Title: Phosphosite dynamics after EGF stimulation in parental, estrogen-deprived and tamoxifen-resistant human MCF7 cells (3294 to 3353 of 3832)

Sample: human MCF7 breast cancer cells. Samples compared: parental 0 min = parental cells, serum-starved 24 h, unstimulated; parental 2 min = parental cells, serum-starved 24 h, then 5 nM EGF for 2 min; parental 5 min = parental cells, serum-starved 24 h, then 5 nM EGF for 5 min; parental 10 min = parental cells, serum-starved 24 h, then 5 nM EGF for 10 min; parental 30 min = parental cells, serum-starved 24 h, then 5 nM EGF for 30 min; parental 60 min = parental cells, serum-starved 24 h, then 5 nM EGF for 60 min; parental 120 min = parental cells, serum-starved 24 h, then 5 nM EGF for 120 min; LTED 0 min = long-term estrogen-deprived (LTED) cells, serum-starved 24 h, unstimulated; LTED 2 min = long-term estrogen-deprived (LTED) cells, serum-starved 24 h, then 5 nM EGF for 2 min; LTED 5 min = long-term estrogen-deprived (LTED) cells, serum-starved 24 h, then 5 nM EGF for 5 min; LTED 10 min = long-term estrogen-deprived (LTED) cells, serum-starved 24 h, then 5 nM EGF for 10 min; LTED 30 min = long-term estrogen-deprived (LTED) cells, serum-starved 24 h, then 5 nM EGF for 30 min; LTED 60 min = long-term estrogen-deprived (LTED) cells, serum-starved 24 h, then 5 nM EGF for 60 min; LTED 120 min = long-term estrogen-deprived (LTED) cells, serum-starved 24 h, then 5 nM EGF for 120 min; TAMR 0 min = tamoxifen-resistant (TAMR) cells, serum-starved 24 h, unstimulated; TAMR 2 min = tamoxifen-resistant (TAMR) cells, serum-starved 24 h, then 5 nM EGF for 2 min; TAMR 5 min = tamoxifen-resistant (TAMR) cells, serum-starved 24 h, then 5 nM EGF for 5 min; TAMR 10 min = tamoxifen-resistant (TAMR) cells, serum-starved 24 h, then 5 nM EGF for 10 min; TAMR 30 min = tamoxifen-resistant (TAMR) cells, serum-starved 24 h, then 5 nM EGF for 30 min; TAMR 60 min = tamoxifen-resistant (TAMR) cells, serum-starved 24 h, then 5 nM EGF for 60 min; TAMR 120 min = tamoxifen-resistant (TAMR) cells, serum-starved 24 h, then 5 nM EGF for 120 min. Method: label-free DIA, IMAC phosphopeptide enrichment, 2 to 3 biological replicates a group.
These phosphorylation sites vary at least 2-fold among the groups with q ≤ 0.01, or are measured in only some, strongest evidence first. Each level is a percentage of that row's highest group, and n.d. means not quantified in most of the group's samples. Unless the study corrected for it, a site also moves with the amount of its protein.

gene,site,accession,protein_name,parental 0 min,parental 2 min,parental 5 min,parental 10 min,parental 30 min,parental 60 min,parental 120 min,LTED 0 min,LTED 2 min,LTED 5 min,LTED 10 min,LTED 30 min,LTED 60 min,LTED 120 min,TAMR 0 min,TAMR 2 min,TAMR 5 min,TAMR 10 min,TAMR 30 min,TAMR 60 min,TAMR 120 min
SRRM1,S452,Q8IYB3,Serine/arginine repetitive matrix protein 1,47,51,45,47,40,42,39,42,42,35,41,30,28,39,100,93,76,83,76,78,76
BCLAF1,S198,Q9NYF8,Bcl-2-associated transcription factor 1,25,63,63,53,32,45,53,60,83,86,89,66,59,61,82,82,84,100,68,66,64
ASAP1,S733,Q9ULH1,"Arf-GAP with SH3 domain, ANK repeat and PH domain-containing protein 1",34,30,32,33,37,35,43,97,79,85,100,84,83,80,47,36,n.d.,49,42,47,56
ZNF462,S688,Q96JM2,Zinc finger protein 462,87,83,71,82,75,84,100,n.d.,n.d.,n.d.,n.d.,n.d.,n.d.,n.d.,34,40,28,26,33,28,35
VPS11,S303,Q9H270,Vacuolar protein sorting-associated protein 11 homolog,n.d.,n.d.,n.d.,50,55,n.d.,n.d.,26,n.d.,51,69,92,71,36,n.d.,63,74,85,100,55,25
TMEM184A,S336,Q6ZMB5,Transmembrane protein 184A,95,100,97,81,77,87,83,31,35,32,26,31,33,29,40,44,31,39,41,39,37
RBM8A,S56,Q9Y5S9,RNA-binding protein 8A,46,52,50,48,49,48,50,51,49,51,50,49,49,52,100,98,78,85,82,93,87
EIF4G3,S230,O43432,Eukaryotic translation initiation factor 4 gamma 3,42,20,49,45,36,46,60,79,94,86,79,87,100,100,26,28,27,20,33,29,32
KAT7,S57,O95251,Histone acetyltransferase KAT7,100,88,77,54,64,78,78,45,47,34,20,29,34,34,53,24,22,26,27,30,40
RPL13,S52,P26373,Large ribosomal subunit protein eL13,50,44,48,38,n.d.,56,57,70,72,73,69,88,94,74,93,96,74,85,75,79,100
WNK1,S1261,Q9H4A3,Serine/threonine-protein kinase WNK1,61,68,100,97,84,61,71,n.d.,n.d.,47,61,30,25,n.d.,29,21,n.d.,42,32,36,33
MEF2D,S231,Q14814,Myocyte-specific enhancer factor 2D,100,86,62,74,67,81,98,47,44,29,43,34,51,60,n.d.,n.d.,n.d.,n.d.,20,30,54
RAB3GAP1,S537,Q15042,Rab3 GTPase-activating protein catalytic subunit,n.d.,n.d.,25,36,n.d.,n.d.,n.d.,n.d.,n.d.,33,50,48,36,n.d.,n.d.,52,n.d.,100,64,n.d.,n.d.
MAPT,S721,P10636,Microtubule-associated protein tau,82,70,66,58,67,76,80,45,35,34,41,48,53,53,86,70,67,80,85,94,100
SRGAP1,S835,Q7Z6B7,SLIT-ROBO Rho GTPase-activating protein 1,39,40,48,56,72,72,53,46,47,47,76,86,86,100,n.d.,n.d.,n.d.,n.d.,n.d.,n.d.,n.d.
ARHGAP12,S215,Q8IWW6,Rho GTPase-activating protein 12,98,66,62,71,68,66,75,89,69,54,39,58,47,48,100,44,20,72,70,74,80
ZFYVE26,S1742,Q68DK2,Zinc finger FYVE domain-containing protein 26,68,58,63,58,81,100,61,38,35,31,28,29,33,41,54,68,52,54,62,54,60
TUBA1B,S48,P68363,Tubulin alpha-1B chain,49,40,36,38,34,40,35,91,86,73,74,89,89,85,98,100,70,72,72,74,66
TNKS1BP1,S920,Q9C0C2,182 kDa tankyrase-1-binding protein,n.d.,n.d.,n.d.,54,46,n.d.,n.d.,n.d.,n.d.,n.d.,n.d.,38,35,n.d.,n.d.,91,81,77,100,84,n.d.
LAS1L,S560,Q9Y4W2,Ribosomal biogenesis protein LAS1L,75,73,66,70,69,69,62,50,46,44,49,41,40,44,100,75,74,71,69,85,81
DDX41,S4,Q9UJV9,Probable ATP-dependent RNA helicase DDX41,68,75,65,80,78,78,70,93,96,94,99,100,94,88,66,49,47,30,45,40,41
AKAP11,T1485,Q9UKA4,A-kinase anchor protein 11,n.d.,n.d.,n.d.,n.d.,n.d.,n.d.,n.d.,n.d.,n.d.,44,47,42,n.d.,52,99,87,95,86,96,100,n.d.
BNIP3,S86,Q12983,BCL2/adenovirus E1B 19 kDa protein-interacting protein 3,68,76,100,53,50,88,49,26,36,27,26,34,24,20,28,39,53,30,27,28,56
GSE1,S10,Q14687,Genetic suppressor element 1,39,21,66,71,n.d.,n.d.,44,36,31,57,48,41,n.d.,25,36,47,77,100,66,n.d.,40
ACIN1,S990,Q9UKV3,Apoptotic chromatin condensation inducer in the nucleus,27,29,32,38,33,23,20,28,30,30,44,47,46,35,29,74,100,56,77,52,29
STXBP5,S692,Q5T5C0,Syntaxin-binding protein 5,n.d.,36,41,38,49,39,49,66,49,70,83,76,79,67,69,55,57,100,90,80,90
MIOS,S766,Q9NXC5,GATOR2 complex protein MIOS,46,38,39,n.d.,38,41,34,n.d.,85,100,n.d.,n.d.,n.d.,88,35,n.d.,n.d.,n.d.,n.d.,27,33
NCOR2,S2393,Q9Y618,Nuclear receptor corepressor 2,93,n.d.,n.d.,86,82,96,100,n.d.,n.d.,36,36,33,n.d.,n.d.,n.d.,n.d.,56,n.d.,n.d.,23,n.d.
ATP2B1,S1219,P20020,Plasma membrane calcium-transporting ATPase 1,30,31,n.d.,n.d.,37,37,30,n.d.,33,n.d.,29,n.d.,40,38,69,100,78,68,89,84,74
RNASEH2A,S277,O75792,Ribonuclease H2 subunit A,26,43,46,45,34,24,34,34,62,54,57,39,30,44,54,n.d.,38,100,45,20,36
KIF13B,S1391,Q9NQT8,Kinesin-like protein KIF13B,39,34,29,31,n.d.,n.d.,42,100,91,53,73,83,82,53,n.d.,23,n.d.,20,n.d.,48,51
CABLES1,S291,Q8TDN4,CDK5 and ABL1 enzyme substrate 1,100,81,50,65,87,83,78,69,45,42,25,50,23,47,33,34,22,n.d.,n.d.,n.d.,31
SLC44A2,T14,Q8IWA5,Choline transporter-like protein 2,42,39,40,47,42,49,41,89,74,80,91,100,84,95,59,65,46,52,57,69,65
NUP107,S37,P57740,Nuclear pore complex protein Nup107,68,43,31,49,40,55,50,80,72,53,41,51,54,57,39,99,100,39,40,36,31
SCYL1,S754,Q96KG9,N-terminal kinase-like protein,62,21,30,33,30,24,27,74,71,100,72,97,80,61,56,70,80,52,55,47,60
DOCK7,S1432,Q96N67,Dedicator of cytokinesis protein 7,50,47,31,47,42,56,37,58,56,51,36,46,50,41,88,93,100,54,55,60,65
LRBA,S1100,P50851,Lipopolysaccharide-responsive and beige-like anchor protein,29,n.d.,31,25,23,30,38,67,98,97,78,100,74,73,27,28,21,36,32,34,48
STMN3,S50,Q9NZ72,Stathmin-3,66,92,100,81,70,68,88,n.d.,n.d.,26,n.d.,22,n.d.,n.d.,n.d.,n.d.,n.d.,n.d.,n.d.,n.d.,n.d.
TMEM45A,S271,Q9NWC5,Transmembrane protein 45A,92,99,80,96,99,100,88,38,38,34,36,36,36,45,n.d.,n.d.,n.d.,n.d.,n.d.,n.d.,n.d.
FHOD1,S367,Q9Y613,FH1/FH2 domain-containing protein 1,43,38,46,35,49,34,49,74,69,87,71,100,91,60,32,55,52,47,55,44,52
KIF1C,S1092,O43896,Kinesin-like protein KIF1C,34,31,27,30,31,32,34,24,25,24,37,27,35,28,73,100,87,53,63,52,47
DLG1,S684,Q12959,Disks large homolog 1,n.d.,n.d.,n.d.,n.d.,n.d.,n.d.,n.d.,n.d.,n.d.,n.d.,n.d.,n.d.,n.d.,n.d.,36,100,95,36,30,20,33
BCR,S473,P11274,Breakpoint cluster region protein,85,100,80,61,89,97,90,65,51,47,55,34,60,78,23,45,23,27,43,37,50
PALM3,S260,A6NDB9,Paralemmin-3,40,38,39,43,40,38,40,85,81,74,84,94,100,83,69,69,91,59,66,62,61
ERBIN,S642,Q96RT1,Erbin,76,88,57,71,73,80,100,45,n.d.,45,38,35,42,n.d.,n.d.,28,44,30,37,34,53
IMPDH2,S122,P12268,Inosine-5'-monophosphate dehydrogenase 2,75,70,59,60,66,59,65,34,33,38,33,47,41,46,92,100,79,83,85,90,87
CHD1,S1677,O14646,Chromodomain-helicase-DNA-binding protein 1,70,70,87,100,87,71,67,45,44,64,63,56,49,45,56,71,97,98,75,67,58
SRPK1,S51,Q96SB4,SRSF protein kinase 1,56,61,54,48,70,62,69,49,33,41,40,32,41,40,87,100,68,82,71,77,95
ZNF618,S216,Q5T7W0,Zinc finger protein 618,100,94,88,66,75,81,74,n.d.,n.d.,n.d.,n.d.,n.d.,n.d.,n.d.,28,28,59,54,64,70,69
KRT8,S291,P05787,"Keratin, type II cytoskeletal 8",84,94,83,74,82,87,100,40,37,39,37,35,35,47,51,38,50,52,47,54,54
ATG9A,S675,Q7Z3C6,Autophagy-related protein 9A,83,100,99,79,n.d.,76,79,n.d.,24,32,n.d.,n.d.,n.d.,n.d.,80,67,n.d.,65,47,n.d.,60
CAD,S1406,P27708,Multifunctional protein CAD,92,100,86,85,85,87,91,65,67,60,73,72,66,72,46,58,63,46,46,41,43
KIF5B,S933,P33176,Kinesin-1 heavy chain,80,80,83,81,86,86,83,98,91,100,99,91,100,99,48,43,48,48,51,52,54
SNRNP200,S457,O75643,U5 small nuclear ribonucleoprotein 200 kDa helicase,72,62,51,53,50,58,66,41,25,38,25,33,45,44,73,82,77,83,83,100,98
LNPK,S384,Q9C0E8,Endoplasmic reticulum junction formation protein lunapark,58,n.d.,28,39,33,26,35,41,28,36,30,26,26,21,60,69,78,69,60,63,100
PAK4,S148,O96013,Serine/threonine-protein kinase PAK 4,38,55,62,42,58,61,60,87,91,85,64,76,63,100,41,35,32,22,26,31,41
UPF3A,S341,Q9H1J1,Regulator of nonsense transcripts 3A,90,82,85,88,91,100,95,39,35,47,38,36,41,43,68,59,55,59,77,73,83
SPIRE1,S387,Q08AE8,Protein spire homolog 1,96,91,83,80,100,91,96,56,63,55,50,53,47,60,64,35,36,39,39,48,58
SMARCC2,S841,Q8TAQ2,SWI/SNF complex subunit SMARCC2,56,44,50,44,60,56,62,57,63,62,61,59,63,63,100,86,87,85,94,93,81
DTNA,S294,Q9Y4J8,Dystrobrevin alpha,100,90,100,86,83,82,74,39,34,31,40,28,n.d.,39,54,62,64,52,55,n.d.,46